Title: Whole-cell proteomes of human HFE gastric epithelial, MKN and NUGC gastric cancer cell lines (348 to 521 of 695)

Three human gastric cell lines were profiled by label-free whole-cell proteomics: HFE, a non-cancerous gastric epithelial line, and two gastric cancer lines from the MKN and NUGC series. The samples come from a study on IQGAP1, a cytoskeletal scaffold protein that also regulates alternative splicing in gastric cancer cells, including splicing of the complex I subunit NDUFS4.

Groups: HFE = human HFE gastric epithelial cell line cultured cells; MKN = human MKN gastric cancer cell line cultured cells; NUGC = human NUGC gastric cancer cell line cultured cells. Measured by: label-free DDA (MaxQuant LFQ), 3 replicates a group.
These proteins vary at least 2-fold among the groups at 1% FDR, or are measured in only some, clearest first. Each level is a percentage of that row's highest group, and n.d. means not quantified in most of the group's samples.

gene	description	HFE	MKN	NUGC
STAU1	Double-stranded RNA-binding protein Staufen homolog 1	100	73	42
GAPVD1	GTPase-activating protein and VPS9 domain-containing protein 1	83	39	100
PPIB	Peptidyl-prolyl cis-trans isomerase B	54	100	43
RTN4	Reticulon-4	100	35	62
UQCRQ	Cytochrome b-c1 complex subunit 8	n.d.	31	100
VDAC3	Non-selective voltage-gated ion channel VDAC3	55	43	100
PUS1	Pseudouridylate synthase 1 homolog	n.d.	35	100
PDLIM5	PDZ and LIM domain protein 5	37	50	100
GDI1	Rab GDP dissociation inhibitor alpha	100	52	40
AKR1B1	Aldo-keto reductase family 1 member B1	76	100	33
COX5B	Cytochrome c oxidase subunit 5B, mitochondrial	38	63	100
LDHB	L-lactate dehydrogenase B chain	35	100	82
PDCD6IP	Programmed cell death 6-interacting protein	67	43	100
GPD2	Glycerol-3-phosphate dehydrogenase, mitochondrial	30	100	100
ACO2	Aconitate hydratase, mitochondrial	86	46	100
ANXA2/ANXA2P2	Annexin A2	100	69	49
ASAH1	Acid ceramidase	n.d.	31	100
NIBAN2	Protein Niban 2	60	42	100
TM9SF3	Transmembrane 9 superfamily member 3	n.d.	37	100
WDR1	WD repeat-containing protein 1	100	46	43
NAA10	N-alpha-acetyltransferase 10	31	100	37
DUT	Deoxyuridine 5'-triphosphate nucleotidohydrolase, mitochondrial	100	42	48
ETFB	Electron transfer flavoprotein subunit beta	43	100	93
PDAP1	28 kDa heat- and acid-stable phosphoprotein	100	72	37
CCDC6	Coiled-coil domain-containing protein 6	46	100	38
UQCR10	Cytochrome b-c1 complex subunit 9	54	40	100
DEK	Protein DEK	100	48	47
CYB5R3	NADH-cytochrome b5 reductase 3	100	42	46
PFN1	Profilin-1	100	72	43
NDUFB9	NADH dehydrogenase [ubiquinone] 1 beta subcomplex subunit 9	41	n.d.	100
TUFM	Elongation factor Tu, mitochondrial	36	66	100
FH	Fumarate hydratase, mitochondrial	46	70	100
FXR2	RNA-binding protein FXR2	100	39	32
DBNL	Drebrin-like protein	43	100	84
CFL2	Cofilin-2	100	28	n.d.
RAB11B	Ras-related protein Rab-11B	46	100	88
CSNK2A2	Casein kinase II subunit alpha'	100	71	38
RPL6	Large ribosomal subunit protein eL6	21	100	59
AP2M1	AP-2 complex subunit mu	100	37	78
MRPL44	Large ribosomal subunit protein mL44	51	40	100
TWF2	Twinfilin-2	100	63	37
ATP5MG	ATP synthase F(0) complex subunit g, mitochondrial	36	43	100
PSME1	Proteasome activator complex subunit 1	40	93	100
DECR1	2,4-dienoyl-CoA reductase [(3E)-enoyl-CoA-producing], mitochondrial	n.d.	46	100
AP2B1	AP-2 complex subunit beta	100	49	71
PHB2	Prohibitin-2	38	93	100
GATD3	Glutamine amidotransferase-like class 1 domain-containing protein 3, mitochondrial	30	44	100
GNG12	Guanine nucleotide-binding protein G(I)/G(S)/G(O) subunit gamma-12	100	36	27
LMNB1	Lamin-B1	100	69	50
SPTBN1	Spectrin beta chain, non-erythrocytic 1	50	61	100
TMED7/TICAM2	Transmembrane emp24 domain-containing protein 7	n.d.	100	41
GLS	Glutaminase kidney isoform, mitochondrial	100	45	57
FHL2	Four and a half LIM domains protein 2	100	40	n.d.
BAIAP2	BAR/IMD domain-containing adapter protein 2	69	34	100
NAT10	RNA cytidine acetyltransferase	33	60	100
H1-2	Histone H1.2	100	n.d.	37
NCAPH	Condensin complex subunit 2	100	n.d.	33
MCU	Calcium uniporter protein, mitochondrial	n.d.	100	41
RRBP1	Ribosome-binding protein 1	100	49	95
CDC27	Cell division cycle protein 27 homolog	100	n.d.	26
MRPL38	Large ribosomal subunit protein mL38	50	43	100
KDM1A	Lysine-specific histone demethylase 1A	n.d.	100	37
LMNB2	Lamin-B2	100	55	48
HDLBP	Vigilin	100	48	56
NAP1L4	Nucleosome assembly protein 1-like 4	100	36	57
MISP	Mitotic interactor and substrate of PLK1	n.d.	39	100
TCEA1	Transcription elongation factor A protein 1	57	47	100
SARS1	Serine--tRNA ligase, cytoplasmic	40	100	73
C11orf54	Ester hydrolase C11orf54	26	42	100
CAP1	Adenylyl cyclase-associated protein 1	100	49	48
LASP1	LIM and SH3 domain protein 1	100	40	82
KHSRP	Far upstream element-binding protein 2	93	100	47
CDK4	Cyclin-dependent kinase 4	100	n.d.	39
MRPL10	Large ribosomal subunit protein uL10m	37	61	100
TFRC	Transferrin receptor protein 1	46	100	88
CHCHD2/CHCHD2P9	Coiled-coil-helix-coiled-coil-helix domain-containing protein 2	39	100	85
GPRC5A	Retinoic acid-induced protein 3	n.d.	100	47
CHMP4B	Charged multivesicular body protein 4b	100	73	43
SAMHD1	Deoxynucleoside triphosphate triphosphohydrolase SAMHD1	100	33	n.d.
TAF15	TATA-binding protein-associated factor 2N	35	83	100
NDUFA12	NADH dehydrogenase [ubiquinone] 1 alpha subcomplex subunit 12	51	35	100
VDAC2	Non-selective voltage-gated ion channel VDAC2	47	100	64
ELAVL1	ELAV-like protein 1	100	77	44
RBM47	RNA-binding protein 47	n.d.	43	100
PCNA	Proliferating cell nuclear antigen	100	78	45
RRM2	Ribonucleoside-diphosphate reductase subunit M2	100	38	59
MYO1D	Unconventional myosin-Id	n.d.	43	100
EIF4A2	Eukaryotic initiation factor 4A-II	100	40	50
ATL3	Atlastin-3	100	43	64
MYL6	Myosin light polypeptide 6	100	50	43
HINT1	Adenosine 5'-monophosphoramidase HINT1	n.d.	100	32
UAP1	UDP-N-acetylhexosamine pyrophosphorylase	100	n.d.	33
IVD	Isovaleryl-CoA dehydrogenase, mitochondrial	35	47	100
PPID	Peptidyl-prolyl cis-trans isomerase D	44	100	46
ACAT2	Acetyl-CoA acetyltransferase, cytosolic	100	47	71
ATP5PF	ATP synthase peripheral stalk subunit F6, mitochondrial	n.d.	39	100
RPA1	Replication protein A 70 kDa DNA-binding subunit	100	71	49
COPS7A	COP9 signalosome complex subunit 7a	100	50	44
CCDC47	PAT complex subunit CCDC47	62	50	100
BSG	Basigin	100	45	77
CTNND1	Catenin delta-1	40	89	100
QARS1	Glutamine--tRNA ligase	100	82	48
KPNB1	Importin subunit beta-1	100	48	60
HMGB2	High mobility group protein B2	46	100	91
SBDS	Ribosome maturation protein SBDS	26	100	59
ATP5PO	ATP synthase peripheral stalk subunit OSCP, mitochondrial	45	56	100
ARL3	ADP-ribosylation factor-like protein 3	100	48	n.d.
SPAG9	C-Jun-amino-terminal kinase-interacting protein 4	100	41	51
AK2	Adenylate kinase 2, mitochondrial	35	52	100
APMAP	Adipocyte plasma membrane-associated protein	78	100	44
PSIP1	PC4 and SFRS1-interacting protein	100	45	39
ATL2	Atlastin-2	40	46	100
ASL	Argininosuccinate lyase	n.d.	100	46
ALDOC	Fructose-bisphosphate aldolase C	100	n.d.	31
NUP43	Nucleoporin Nup43	100	46	66
GALE	UDP-glucose 4-epimerase	n.d.	45	100
AIFM1	Apoptosis-inducing factor 1, mitochondrial	36	100	91
MTCH2	Mitochondrial carrier homolog 2	46	66	100
TM9SF2	Transmembrane 9 superfamily member 2	27	100	62
LGALS3	Galectin-3	39	46	100
CYRIB	CYFIP-related Rac1 interactor B	100	45	91
PON2	Serum paraoxonase/arylesterase 2	n.d.	100	45
PRPSAP2	Phosphoribosyl pyrophosphate synthase-associated protein 2	n.d.	100	42
ACADVL	Very long-chain specific acyl-CoA dehydrogenase, mitochondrial	47	60	100
AK4	Adenylate kinase 4, mitochondrial	n.d.	38	100
IDI1	Isopentenyl-diphosphate Delta-isomerase 1	n.d.	42	100
CHMP5	Charged multivesicular body protein 5	100	44	96
CPNE1	Copine-1	100	60	44
CALR	Calreticulin	100	60	42
NDUFA5	NADH dehydrogenase [ubiquinone] 1 alpha subcomplex subunit 5	n.d.	44	100
RBBP7	Histone-binding protein RBBP7	96	100	44
ILVBL	2-hydroxyacyl-CoA lyase 2	36	100	95
ESD	S-formylglutathione hydrolase	100	41	97
PPM1G	Protein phosphatase 1G	100	49	85
ACAT1	Acetyl-CoA acetyltransferase, mitochondrial	65	100	50
UHRF1	E3 ubiquitin-protein ligase UHRF1	100	44	42
RPS23	Small ribosomal subunit protein uS12	n.d.	100	40
NCAPG	Condensin complex subunit 3	100	40	n.d.
ACO1	Cytoplasmic aconitate hydratase	32	30	100
SDHB	Succinate dehydrogenase [ubiquinone] iron-sulfur subunit, mitochondrial	44	47	100
ACTR1A	Alpha-centractin	100	65	49
PRPS1	Ribose-phosphate pyrophosphokinase 1	n.d.	100	32
LDHA	L-lactate dehydrogenase A chain	100	80	49
GCLC	Glutamate--cysteine ligase catalytic subunit	n.d.	49	100
RPIA	Ribose-5-phosphate isomerase	n.d.	37	100
ARCN1	Coatomer subunit delta	46	100	93
NAA15	N-alpha-acetyltransferase 15, NatA auxiliary subunit	33	100	35
PSMC1	26S proteasome regulatory subunit 4	100	46	45
MAP2K1	Dual specificity mitogen-activated protein kinase kinase 1	100	84	46
COPG1	Coatomer subunit gamma-1	50	74	100
BCAP31	B-cell receptor-associated protein 31	40	81	100
SF3B6	Splicing factor 3B subunit 6	66	46	100
LSS	Lanosterol synthase	69	43	100
PRDX3	Thioredoxin-dependent peroxide reductase, mitochondrial	49	71	100
SRPRA	Signal recognition particle receptor subunit alpha	47	100	45
ANXA11	Annexin A11	35	77	100
PLAA	Phospholipase A-2-activating protein	67	45	100
NUP93	Nuclear pore complex protein Nup93	100	46	46
ABCE1	ATP-binding cassette sub-family E member 1	49	100	64
NUMA1	Nuclear mitotic apparatus protein 1	100	48	59
MTAP	S-methyl-5'-thioadenosine phosphorylase	35	n.d.	100
NUP160	Nuclear pore complex protein Nup160	100	39	52
ATP5PD	ATP synthase peripheral stalk subunit d, mitochondrial	48	58	100
ERO1A	ERO1-like protein alpha	44	100	64
GLO1	Lactoylglutathione lyase	57	100	47
ABHD10	Palmitoyl-protein thioesterase ABHD10, mitochondrial	40	100	45
PARP4	Protein mono-ADP-ribosyltransferase PARP4	n.d.	47	100
NDRG1	Protein NDRG1	100	44	43
ATP5F1B	ATP synthase F(1) complex subunit beta, mitochondrial	45	60	100
MRPL1	Large ribosomal subunit protein uL1m	46	48	100
RFC2	Replication factor C subunit 2	100	50	45
RPL38	Large ribosomal subunit protein eL38	32	100	50
CTH	Cystathionine gamma-lyase	n.d.	47	100
CTPS2	CTP synthase 2	40	100	n.d.